== Protein levels in Aedes aegypti ovaries across the first reproductive cycle [1-201 of 1211] ==

Adult female Aedes aegypti ovaries were sampled at four points in the first reproductive cycle: before a blood meal, during blood-meal-driven egg development, while mature eggs were held because no water was offered for egg-laying, and within five hours after egg-laying. The post-laying females had also been checked for renewed attraction to a human arm before dissection. Blood feeding triggers vitellogenesis, in which yolk proteins made in the fat body are taken up by the growing oocytes. The egg retention stage is the one in which the mosquito-specific, secreted proteins tweedledee and tweedledum are needed to keep held eggs viable.

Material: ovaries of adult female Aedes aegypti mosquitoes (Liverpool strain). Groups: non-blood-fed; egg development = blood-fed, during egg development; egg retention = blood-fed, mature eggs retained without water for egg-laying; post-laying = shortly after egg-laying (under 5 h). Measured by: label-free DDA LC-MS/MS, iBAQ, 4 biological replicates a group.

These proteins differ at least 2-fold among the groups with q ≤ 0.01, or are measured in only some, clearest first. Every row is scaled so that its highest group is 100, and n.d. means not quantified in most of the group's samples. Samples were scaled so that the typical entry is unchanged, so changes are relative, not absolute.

XP_001648263.1 – aromatic-L-amino-acid decarboxylase isoform X2  non-blood-fed = <1, egg development = 18, egg retention = 100, post-laying = 1
XP_021699476.1 – Y-box factor homolog  non-blood-fed = 52, egg development = 100, egg retention = <1, post-laying = 23
XP_001651411.2 – lysosomal alpha-mannosidase  non-blood-fed = <1, egg development = 14, egg retention = 68, post-laying = 100
XP_001663218.2 – vitelline membrane protein 15a-1  non-blood-fed = <1, egg development = 100, egg retention = 77, post-laying = <1
XP_001660818.2 – vitellogenin-A1  non-blood-fed = <1, egg development = 90, egg retention = 100, post-laying = 2
XP_001657509.1 – vitellogenin-A1-like  non-blood-fed = <1, egg development = 92, egg retention = 100, post-laying = 2
XP_001657506.2 – vitellogenin-A1-like  non-blood-fed = <1, egg development = 81, egg retention = 100, post-laying = 1
XP_021709152.1 – chorion peroxidase  non-blood-fed = <1, egg development = n.d., egg retention = 100, post-laying = 5
XP_021703267.1 – ejaculatory bulb-specific protein 3 isoform X1  non-blood-fed = <1, egg development = 68, egg retention = 100, post-laying = 1
XP_021703511.1 – lysosomal alpha-mannosidase isoform X2  non-blood-fed = <1, egg development = 73, egg retention = 100, post-laying = 3
XP_001658066.2 – protein yellow  non-blood-fed = <1, egg development = 100, egg retention = 32, post-laying = <1
XP_021703472.1 – angiotensin-converting enzyme  non-blood-fed = <1, egg development = 39, egg retention = 100, post-laying = <1
XP_001653891.1 – cathepsin B-like cysteine proteinase 3  non-blood-fed = <1, egg development = 100, egg retention = 94, post-laying = 1
XP_021699380.1 – phenoloxidase 2  non-blood-fed = <1, egg development = 100, egg retention = 5, post-laying = <1
XP_001647959.1 – pacifastin-like protease inhibitor cvp4  non-blood-fed = <1, egg development = 100, egg retention = 83, post-laying = 2
XP_001652055.1 – vitellogenic carboxypeptidase-like  non-blood-fed = <1, egg development = 81, egg retention = 100, post-laying = <1
XP_001650472.1 – uncharacterized protein LOC5566109  non-blood-fed = <1, egg development = <1, egg retention = 82, post-laying = 100
XP_001663495.1 – protein lethal(2)essential for life  non-blood-fed = <1, egg development = 16, egg retention = 100, post-laying = <1
XP_021697714.1 – uncharacterized protein LOC5563800  non-blood-fed = <1, egg development = 3, egg retention = 100, post-laying = 91
XP_001651445.1 – general odorant-binding protein 99a  non-blood-fed = <1, egg development = 73, egg retention = 100, post-laying = 11
XP_021707306.1 – protein aubergine  non-blood-fed = 100, egg development = 20, egg retention = <1, post-laying = 70
XP_021713284.1 – uncharacterized protein LOC5574048  non-blood-fed = 100, egg development = 6, egg retention = <1, post-laying = 91
XP_001649030.2 – chorion peroxidase  non-blood-fed = <1, egg development = 36, egg retention = 100, post-laying = <1
XP_001663424.2 – acidic endochitinase SP2  non-blood-fed = 2, egg development = <1, egg retention = 40, post-laying = 100
XP_021708504.1 – spectrin beta chain  non-blood-fed = 49, egg development = 3, egg retention = <1, post-laying = 100
XP_021702542.1 – protein bicaudal C  non-blood-fed = <1, egg development = 100, egg retention = 39, post-laying = 2
XP_001663014.2 – uncharacterized protein LOC5576917  non-blood-fed = <1, egg development = n.d., egg retention = 27, post-laying = 100
XP_021697287.1 – vitelline membrane protein 15a-3-like  non-blood-fed = n.d., egg development = 100, egg retention = 28, post-laying = <1
XP_001652056.2 – vitellogenic carboxypeptidase  non-blood-fed = 2, egg development = 90, egg retention = 100, post-laying = 3
XP_021695701.1 – glycogenin-1 isoform X25  non-blood-fed = 1, egg development = 17, egg retention = 100, post-laying = 6
XP_001652732.2 – ferritin subunit isoform X2  non-blood-fed = 2, egg development = 89, egg retention = 100, post-laying = 4
XP_021694355.1 – uncharacterized protein LOC110674428  non-blood-fed = n.d., egg development = 100, egg retention = 68, post-laying = <1
XP_001660443.2 – exocyst complex component 7  non-blood-fed = <1, egg development = 18, egg retention = 100, post-laying = <1
XP_001659010.1 – uncharacterized protein LOC5570231  non-blood-fed = <1, egg development = n.d., egg retention = 100, post-laying = 2
XP_021707151.1 – GILT-like protein 1  non-blood-fed = 1, egg development = n.d., egg retention = 100, post-laying = 61
XP_001660405.1 – U4/U6.U5 tri-snRNP-associated protein 2  non-blood-fed = <1, egg development = 100, egg retention = n.d., post-laying = n.d.
XP_021698133.1 – laccase-1 isoform X1  non-blood-fed = n.d., egg development = 59, egg retention = 100, post-laying = 1
XP_021695850.1 – glycerol-3-phosphate dehydrogenase  non-blood-fed = 2, egg development = 8, egg retention = 100, post-laying = 7
XP_021696763.1 – protein yellow isoform X2  non-blood-fed = n.d., egg development = n.d., egg retention = 100, post-laying = <1
XP_021697410.1 – putative serine protease F56F10.1  non-blood-fed = 3, egg development = 67, egg retention = 100, post-laying = <1
XP_021708572.1 – histidine-rich glycoprotein, partial  non-blood-fed = n.d., egg development = 100, egg retention = 19, post-laying = <1
XP_001658058.1 – lipid storage droplets surface-binding protein 2  non-blood-fed = 2, egg development = 100, egg retention = 80, post-laying = 2
XP_001654814.1 – soma ferritin  non-blood-fed = 2, egg development = 63, egg retention = 100, post-laying = 5
XP_011493693.1 – vitelline membrane protein 15a-2  non-blood-fed = n.d., egg development = 100, egg retention = 5, post-laying = <1
XP_021710638.1 – transcription termination factor 2 isoform X1  non-blood-fed = 1, egg development = 100, egg retention = 66, post-laying = 4
XP_001648436.1 – MD-2-related lipid-recognition protein  non-blood-fed = n.d., egg development = 67, egg retention = 100, post-laying = 1
XP_021698213.1 – synaptic vesicle membrane protein VAT-1 homolog-like  non-blood-fed = 9, egg development = 1, egg retention = 100, post-laying = 18
XP_021698459.1 – zinc finger protein on ecdysone puffs isoform X2  non-blood-fed = 54, egg development = 40, egg retention = <1, post-laying = 100
XP_001658306.1 – ATP-dependent RNA helicase WM6  non-blood-fed = 92, egg development = 20, egg retention = 1, post-laying = 100
XP_001657115.1 – heterogeneous nuclear ribonucleoprotein M isoform X2  non-blood-fed = 72, egg development = 55, egg retention = 2, post-laying = 100
XP_001647865.1 – serine protease easter  non-blood-fed = 1, egg development = 58, egg retention = 100, post-laying = 11
XP_021705665.1 – uncharacterized protein LOC5572990  non-blood-fed = 1, egg development = 100, egg retention = 2, post-laying = 2
XP_001647837.2 – serine protease Hayan isoform X2  non-blood-fed = 1, egg development = 100, egg retention = 16, post-laying = 2
XP_021711928.1 – ribonucleoside-diphosphate reductase large subunit-like  non-blood-fed = 2, egg development = 2, egg retention = 100, post-laying = 6
XP_001656921.2 – general odorant-binding protein 45-like  non-blood-fed = <1, egg development = n.d., egg retention = 100, post-laying = <1
XP_001650075.2 – N-acetylgalactosamine kinase  non-blood-fed = <1, egg development = n.d., egg retention = n.d., post-laying = 100
XP_021693345.1 – soma ferritin  non-blood-fed = 2, egg development = 100, egg retention = 98, post-laying = 4
XP_001652078.2 – serine protease easter  non-blood-fed = <1, egg development = n.d., egg retention = 100, post-laying = 47
XP_001661185.1 – uncharacterized protein LOC5574113  non-blood-fed = 3, egg development = 97, egg retention = 100, post-laying = 3
XP_021699637.1 – dnaJ homolog subfamily C member 13  non-blood-fed = 1, egg development = 67, egg retention = 100, post-laying = 7
XP_001659906.2 – venom serine carboxypeptidase  non-blood-fed = 4, egg development = 85, egg retention = 100, post-laying = 8
XP_001662183.2 – leukocyte elastase inhibitor  non-blood-fed = 1, egg development = 33, egg retention = 100, post-laying = 7
XP_001660495.2 – retinal dehydrogenase 1  non-blood-fed = 8, egg development = 1, egg retention = 32, post-laying = 100
XP_001659481.2 – laminin subunit alpha  non-blood-fed = 95, egg development = 1, egg retention = <1, post-laying = 100
XP_001659257.1 – 27 kDa hemolymph protein  non-blood-fed = 1, egg development = 73, egg retention = 100, post-laying = 15
XP_001651817.1 – histone acetyltransferase type B catalytic subunit  non-blood-fed = 2, egg development = 4, egg retention = 100, post-laying = 3
XP_021710074.1 – lamin Dm0  non-blood-fed = 35, egg development = 5, egg retention = 2, post-laying = 100
XP_021712305.1 – catenin alpha isoform X5  non-blood-fed = <1, egg development = 100, egg retention = 57, post-laying = 8
XP_021699210.1 – spectrin alpha chain isoform X2  non-blood-fed = 45, egg development = 3, egg retention = 2, post-laying = 100
XP_001660748.2 – chitinase-like protein Idgf4  non-blood-fed = 2, egg development = 53, egg retention = 100, post-laying = 11
XP_021693754.1 – nuclear transcription factor Y subunit beta isoform X7  non-blood-fed = 2, egg development = 100, egg retention = 37, post-laying = 8
XP_021704224.1 – uncharacterized protein ZK1073.1 isoform X5  non-blood-fed = 39, egg development = 2, egg retention = 20, post-laying = 100
XP_021709650.1 – UTP--glucose-1-phosphate uridylyltransferase isoform X3  non-blood-fed = 3, egg development = n.d., egg retention = 100, post-laying = 20
XP_021705281.1 – hrp65 protein isoform X1  non-blood-fed = 53, egg development = 46, egg retention = 2, post-laying = 100
XP_001663442.1 – peptidyl-prolyl cis-trans isomerase 5  non-blood-fed = 5, egg development = 100, egg retention = 99, post-laying = 13
XP_021706703.1 – nucleolar protein 58 isoform X1  non-blood-fed = 100, egg development = 15, egg retention = 3, post-laying = 42
XP_021710783.1 – digestive cysteine proteinase 1 isoform X2  non-blood-fed = 2, egg development = 2, egg retention = 100, post-laying = 18
XP_021705979.1 – uncharacterized protein LOC5576268  non-blood-fed = 5, egg development = 18, egg retention = 100, post-laying = 4
XP_021693655.1 – heat shock protein 70 A1-like  non-blood-fed = 100, egg development = n.d., egg retention = n.d., post-laying = <1
XP_001659779.1 – prolyl endopeptidase  non-blood-fed = 4, egg development = 23, egg retention = 100, post-laying = 5
XP_001653890.2 – cathepsin B  non-blood-fed = 6, egg development = 80, egg retention = 100, post-laying = 39
XP_021709284.1 – fasciclin-3 isoform X3  non-blood-fed = 21, egg development = n.d., egg retention = 2, post-laying = 100
XP_021701704.1 – stathmin-1-A isoform X2  non-blood-fed = 5, egg development = 52, egg retention = 100, post-laying = 4
XP_021708388.1 – laminin subunit beta-1  non-blood-fed = 79, egg development = 3, egg retention = 3, post-laying = 100
XP_001652887.1 – uncharacterized protein LOC5569606  non-blood-fed = 7, egg development = 100, egg retention = 72, post-laying = 2
XP_001650265.1 – glycogen phosphorylase  non-blood-fed = 4, egg development = 26, egg retention = 100, post-laying = 6
XP_001652079.1 – serine protease easter  non-blood-fed = 1, egg development = 6, egg retention = 100, post-laying = 59
XP_001662676.2 – putative pterin-4-alpha-carbinolamine dehydratase  non-blood-fed = 19, egg development = 57, egg retention = 100, post-laying = 5
XP_011493706.2 – nucleolar and coiled-body phosphoprotein 1 isoform X2  non-blood-fed = 100, egg development = 84, egg retention = 4, post-laying = 40
XP_021705648.1 – uncharacterized protein LOC5572971  non-blood-fed = <1, egg development = n.d., egg retention = 16, post-laying = 100
XP_021695353.1 – laminin subunit gamma-1  non-blood-fed = 100, egg development = 6, egg retention = 1, post-laying = 90
XP_001660081.1 – coactosin-like protein  non-blood-fed = 7, egg development = 4, egg retention = 8, post-laying = 100
XP_001657176.1 – J domain-containing protein CG6693  non-blood-fed = 3, egg development = n.d., egg retention = 100, post-laying = 3
XP_001663005.2 – periodic tryptophan protein 1 homolog  non-blood-fed = 100, egg development = 12, egg retention = 2, post-laying = 36
XP_001656912.2 – H/ACA ribonucleoprotein complex subunit 4  non-blood-fed = 100, egg development = 18, egg retention = 5, post-laying = 56
XP_011493633.2 – farnesol dehydrogenase-like  non-blood-fed = 27, egg development = 25, egg retention = 100, post-laying = 4
XP_001652075.2 – venom protease  non-blood-fed = 1, egg development = 33, egg retention = 100, post-laying = 13
XP_001657433.2 – gelsolin  non-blood-fed = 2, egg development = 60, egg retention = 100, post-laying = 6
XP_021701616.1 – carnitine O-palmitoyltransferase 2, mitochondrial  non-blood-fed = n.d., egg development = 42, egg retention = 100, post-laying = <1
XP_001652674.1 – mesencephalic astrocyte-derived neurotrophic factor homolog  non-blood-fed = 3, egg development = 100, egg retention = 44, post-laying = 7
XP_021708817.1 – protein 4.1 homolog isoform X2  non-blood-fed = 38, egg development = 29, egg retention = 3, post-laying = 100
XP_001658869.1 – plasminogen activator inhibitor 1 RNA-binding protein  non-blood-fed = 92, egg development = 100, egg retention = 3, post-laying = 36
XP_021697111.1 – putative glutamate synthase  non-blood-fed = 30, egg development = 5, egg retention = 45, post-laying = 100
XP_001658930.1 – uncharacterized protein LOC5570040  non-blood-fed = 2, egg development = 61, egg retention = 100, post-laying = 18
XP_021699088.1 – nuclear valosin-containing protein-like  non-blood-fed = 100, egg development = 23, egg retention = 5, post-laying = 68
XP_001664204.1 – tRNA (cytosine(34)-C(5))-methyltransferase  non-blood-fed = 100, egg development = 20, egg retention = 4, post-laying = 37
XP_001661825.1 – importin subunit alpha-3  non-blood-fed = 100, egg development = 17, egg retention = 3, post-laying = 60
XP_021694821.1 – uridine phosphorylase 1 isoform X2  non-blood-fed = 20, egg development = 100, egg retention = 1, post-laying = 23
XP_001660887.1 – LDLR chaperone boca  non-blood-fed = 13, egg development = 100, egg retention = 21, post-laying = 4
XP_001652180.1 – probable serine/threonine-protein kinase DDB_G0282963  non-blood-fed = 74, egg development = 75, egg retention = 2, post-laying = 100
XP_021703870.1 – maternal protein tudor  non-blood-fed = 100, egg development = 2, egg retention = 14, post-laying = 81
XP_001654772.1 – superoxide dismutase  non-blood-fed = 10, egg development = 53, egg retention = 100, post-laying = 4
XP_021696980.1 – chitooligosaccharidolytic beta-N-acetylglucosaminidase isoform X2  non-blood-fed = <1, egg development = n.d., egg retention = 20, post-laying = 100
XP_021697439.1 – nuclear mitotic apparatus protein 1 isoform X4  non-blood-fed = 1, egg development = 71, egg retention = 100, post-laying = 2
XP_021712449.1 – histone H3-like, partial  non-blood-fed = 36, egg development = 20, egg retention = 4, post-laying = 100
XP_021704867.1 – uncharacterized protein LOC110677777  non-blood-fed = 1, egg development = 37, egg retention = 100, post-laying = 16
XP_021706424.1 – uncharacterized protein LOC110678128  non-blood-fed = n.d., egg development = 100, egg retention = 10, post-laying = 3
XP_021698681.1 – titin isoform X1  non-blood-fed = 3, egg development = 4, egg retention = 9, post-laying = 100
XP_001649029.3 – chorion peroxidase-like  non-blood-fed = n.d., egg development = 100, egg retention = 3, post-laying = 2
XP_001659661.2 – probable cytochrome P450 6a14  non-blood-fed = 3, egg development = n.d., egg retention = 3, post-laying = 100
XP_021712992.1 – glutamate dehydrogenase, mitochondrial isoform X2  non-blood-fed = 12, egg development = 4, egg retention = 2, post-laying = 100
XP_021706580.1 – general odorant-binding protein 45-like  non-blood-fed = <1, egg development = 4, egg retention = 100, post-laying = n.d.
XP_021694158.1 – uncharacterized protein LOC23687573 isoform X2  non-blood-fed = 4, egg development = 57, egg retention = 100, post-laying = 46
XP_001650675.1 – isocitrate dehydrogenase  non-blood-fed = 8, egg development = 51, egg retention = 100, post-laying = 22
XP_021705025.1 – histone H1-like  non-blood-fed = 76, egg development = 79, egg retention = 6, post-laying = 100
XP_001657248.1 – probable ATP-dependent RNA helicase DDX46  non-blood-fed = <1, egg development = 50, egg retention = 100, post-laying = n.d.
XP_001662443.1 – splicing factor U2AF 50 kDa subunit  non-blood-fed = 29, egg development = 2, egg retention = n.d., post-laying = 100
XP_001657945.2 – melanization protease 1  non-blood-fed = 2, egg development = 54, egg retention = 100, post-laying = 23
XP_021695290.1 – vacuolar protein sorting-associated protein 41 homolog  non-blood-fed = 9, egg development = 20, egg retention = 100, post-laying = 6
XP_001657884.2 – regucalcin isoform X2  non-blood-fed = <1, egg development = 15, egg retention = 100, post-laying = 42
XP_021708096.1 – uncharacterized protein LOC5564265 isoform X2  non-blood-fed = 3, egg development = 3, egg retention = 26, post-laying = 100
XP_001653082.1 – protein aubergine  non-blood-fed = 60, egg development = 2, egg retention = 2, post-laying = 100
XP_021713215.1 – filamin-A isoform X7  non-blood-fed = 20, egg development = 7, egg retention = 12, post-laying = 100
XP_001662287.1 – uncharacterized protein LOC5575910 isoform X4  non-blood-fed = 1, egg development = n.d., egg retention = 100, post-laying = n.d.
XP_001663545.1 – serrate RNA effector molecule homolog isoform X5  non-blood-fed = 100, egg development = 10, egg retention = 1, post-laying = 87
XP_001660754.1 – ejaculatory bulb-specific protein 3  non-blood-fed = 9, egg development = 91, egg retention = 100, post-laying = 2
XP_001651423.1 – fructose-bisphosphate aldolase isoform X1  non-blood-fed = 8, egg development = 12, egg retention = 100, post-laying = 28
XP_001654133.2 – carboxypeptidase B  non-blood-fed = n.d., egg development = 85, egg retention = 100, post-laying = 2
XP_011493522.1 – nucleolar protein 56  non-blood-fed = 100, egg development = 30, egg retention = 5, post-laying = 65
XP_001656211.1 – CD2 antigen cytoplasmic tail-binding protein 2 homolog isoform X1  non-blood-fed = 18, egg development = 100, egg retention = 94, post-laying = 5
XP_021700107.1 – heterogeneous nuclear ribonucleoprotein U  non-blood-fed = 80, egg development = 30, egg retention = 2, post-laying = 100
XP_001649117.1 – C-Myc-binding protein  non-blood-fed = 30, egg development = 100, egg retention = 5, post-laying = 13
XP_021696328.1 – actin-binding LIM protein 2 isoform X4  non-blood-fed = 34, egg development = 16, egg retention = 3, post-laying = 100
XP_001654452.1 – ruvB-like helicase 2  non-blood-fed = 58, egg development = 4, egg retention = 100, post-laying = 26
XP_001657748.2 – calreticulin  non-blood-fed = 9, egg development = 100, egg retention = 17, post-laying = 10
XP_011493351.1 – glutathione S-transferase 1 isoform X3  non-blood-fed = 10, egg development = 30, egg retention = 100, post-laying = 6
XP_021713184.1 – small nuclear ribonucleoprotein F  non-blood-fed = 100, egg development = 20, egg retention = 5, post-laying = 41
XP_021706628.1 – DNA-binding protein K10  non-blood-fed = 47, egg development = 100, egg retention = 3, post-laying = 8
XP_021694171.1 – protein lethal(2) giant larvae  non-blood-fed = 11, egg development = 10, egg retention = 1, post-laying = 100
XP_011493116.1 – protein disulfide-isomerase  non-blood-fed = 10, egg development = 100, egg retention = 19, post-laying = 11
XP_001662345.2 – uncharacterized protein LOC5576001  non-blood-fed = 95, egg development = 26, egg retention = 3, post-laying = 100
XP_021705796.1 – trehalase isoform X3  non-blood-fed = 3, egg development = n.d., egg retention = 6, post-laying = 100
XP_011493543.2 – esterase B1  non-blood-fed = 33, egg development = 2, egg retention = 1, post-laying = 100
XP_001659242.1 – cystathionine beta-synthase  non-blood-fed = 11, egg development = 100, egg retention = n.d., post-laying = 2
XP_021702897.1 – uncharacterized protein LOC5580037  non-blood-fed = 100, egg development = 2, egg retention = n.d., post-laying = 27
XP_001653563.1 – cytosolic non-specific dipeptidase  non-blood-fed = 7, egg development = 22, egg retention = 100, post-laying = 25
XP_021704340.1 – ankyrin repeat domain-containing protein 13D isoform X1  non-blood-fed = 100, egg development = 10, egg retention = 3, post-laying = 53
XP_001655070.1 – paramyosin, long form isoform X1  non-blood-fed = 85, egg development = 6, egg retention = 7, post-laying = 100
XP_021705150.1 – extracellular serine/threonine protein CG31145-like  non-blood-fed = 4, egg development = 65, egg retention = 100, post-laying = 10
XP_021702204.1 – CD109 antigen isoform X12  non-blood-fed = 1, egg development = 20, egg retention = 100, post-laying = 52
XP_011493072.1 – sodium/potassium-transporting ATPase subunit beta-2 isoform X1  non-blood-fed = n.d., egg development = n.d., egg retention = 2, post-laying = 100
XP_021696682.1 – uncharacterized protein LOC5576943 isoform X1  non-blood-fed = 1, egg development = 88, egg retention = 100, post-laying = 15
XP_021701382.1 – glyoxylate reductase/hydroxypyruvate reductase isoform X2  non-blood-fed = 32, egg development = 8, egg retention = 100, post-laying = 27
XP_021700790.1 – cGMP-dependent protein kinase, isozyme 2 forms cD4/T1/T3A/T3B isoform X2  non-blood-fed = 6, egg development = 7, egg retention = 34, post-laying = 100
XP_021699793.1 – superoxide dismutase  non-blood-fed = 7, egg development = 15, egg retention = 100, post-laying = 19
XP_021707995.1 – uncharacterized protein LOC5565266  non-blood-fed = 70, egg development = 89, egg retention = 7, post-laying = 100
XP_001660577.1 – phosphoglucomutase  non-blood-fed = 54, egg development = 9, egg retention = 100, post-laying = 73
XP_021694010.1 – sorting nexin-12  non-blood-fed = 50, egg development = 100, egg retention = 7, post-laying = 53
XP_001658356.1 – H/ACA ribonucleoprotein complex subunit 3  non-blood-fed = 100, egg development = 31, egg retention = 1, post-laying = 32
XP_021696839.1 – succinyl-CoA:3-ketoacid coenzyme A transferase 1, mitochondrial isoform X2  non-blood-fed = 1, egg development = n.d., egg retention = 100, post-laying = 4
XP_001657837.1 – serine/arginine-rich splicing factor 1A  non-blood-fed = 70, egg development = 100, egg retention = 2, post-laying = 70
XP_021693483.1 – sodium/potassium-transporting ATPase subunit alpha isoform X3  non-blood-fed = 2, egg development = 3, egg retention = 3, post-laying = 100
XP_011493096.1 – DNA-directed RNA polymerase II subunit RPB2  non-blood-fed = 100, egg development = 3, egg retention = n.d., post-laying = 63
XP_021709026.1 – venom dipeptidyl peptidase 4 isoform X2  non-blood-fed = 1, egg development = n.d., egg retention = 2, post-laying = 100
XP_011493439.1 – spidroin-2 isoform X1  non-blood-fed = 76, egg development = 100, egg retention = 5, post-laying = 50
XP_021697824.1 – thioredoxin domain-containing protein 5 homolog  non-blood-fed = 7, egg development = 100, egg retention = 11, post-laying = 13
XP_001652945.1 – protein argonaute-3  non-blood-fed = 100, egg development = 26, egg retention = 5, post-laying = 94
XP_001658089.1 – J domain-containing protein  non-blood-fed = 2, egg development = 10, egg retention = 100, post-laying = 15
XP_001659192.2 – myosin heavy chain, non-muscle  non-blood-fed = 6, egg development = 8, egg retention = 9, post-laying = 100
XP_001656852.2 – 27 kDa hemolymph protein  non-blood-fed = 6, egg development = 63, egg retention = 100, post-laying = 8
XP_021706532.1 – late histone H2B.L4-like  non-blood-fed = 35, egg development = 28, egg retention = 6, post-laying = 100
XP_021697944.1 – cytochrome c oxidase subunit 6B1  non-blood-fed = 36, egg development = 20, egg retention = 8, post-laying = 100
XP_021700268.1 – choline/ethanolamine kinase isoform X4  non-blood-fed = 3, egg development = n.d., egg retention = 34, post-laying = 100
XP_021710733.1 – mucin-5AC-like  non-blood-fed = n.d., egg development = n.d., egg retention = 100, post-laying = 3
XP_021703893.1 – maestro heat-like repeat-containing protein family member 1  non-blood-fed = 100, egg development = 13, egg retention = 6, post-laying = 89
XP_021706761.1 – cysteine sulfinic acid decarboxylase  non-blood-fed = 4, egg development = n.d., egg retention = 6, post-laying = 100
XP_021706540.1 – uncharacterized protein LOC110678229  non-blood-fed = 37, egg development = 29, egg retention = 6, post-laying = 100
XP_001653153.1 – coiled-coil domain-containing protein 6  non-blood-fed = 100, egg development = 6, egg retention = 12, post-laying = 60
XP_001655586.1 – triosephosphate isomerase  non-blood-fed = 15, egg development = 22, egg retention = 100, post-laying = 11
XP_021697686.1 – cAMP-dependent protein kinase type II regulatory subunit isoform X2  non-blood-fed = 36, egg development = 2, egg retention = 2, post-laying = 100
XP_001651217.2 – sorting nexin-2  non-blood-fed = 98, egg development = 17, egg retention = 5, post-laying = 100
XP_001660945.11 – 1,4-alpha-glucan-branching enzyme  non-blood-fed = 12, egg development = 11, egg retention = 100, post-laying = 7
XP_001652257.1 – dihydropteridine reductase isoform X2  non-blood-fed = 17, egg development = 31, egg retention = 100, post-laying = 8
XP_021707011.1 – serine/threonine-protein phosphatase 2B catalytic subunit 3  non-blood-fed = 5, egg development = 13, egg retention = 100, post-laying = 14
XP_001656115.2 – tumor susceptibility gene 101 protein isoform X1  non-blood-fed = 100, egg development = 2, egg retention = 20, post-laying = 81
XP_011493168.2 – hypoxia up-regulated protein 1  non-blood-fed = 4, egg development = 100, egg retention = 24, post-laying = 30
XP_001650547.1 – glycogen synthase kinase-3 beta isoform X2  non-blood-fed = 49, egg development = 6, egg retention = 6, post-laying = 100
XP_001653950.2 – ATP-dependent RNA helicase dbp2  non-blood-fed = 36, egg development = 3, egg retention = n.d., post-laying = 100
XP_001658569.2 – uncharacterized protein LOC5569484  non-blood-fed = 100, egg development = 5, egg retention = 7, post-laying = 45
XP_021704766.1 – DNA-dependent protein kinase catalytic subunit  non-blood-fed = 4, egg development = n.d., egg retention = 100, post-laying = n.d.
XP_021695623.1 – splicing factor 3B subunit 3 isoform X1  non-blood-fed = 100, egg development = 4, egg retention = 6, post-laying = 64

Yolk and eggshell proteins, including vitellogenin-A1 and its paralogues, vitellogenic carboxypeptidases, vitelline membrane proteins and chorion peroxidase, are near zero before the blood meal, peak during development or retention, and fall almost to zero after laying. This is the pattern expected when the mature eggs leave the ovary. Germline RNA regulators such as aubergine follow the opposite pattern, peaking before feeding or after laying when early follicles make up most of the tissue. Y-box factor instead peaks during egg development and is lowest during retention. A few proteins, such as lysosomal alpha-mannosidase and acidic endochitinase SP2, rise from retention into the post-laying ovary.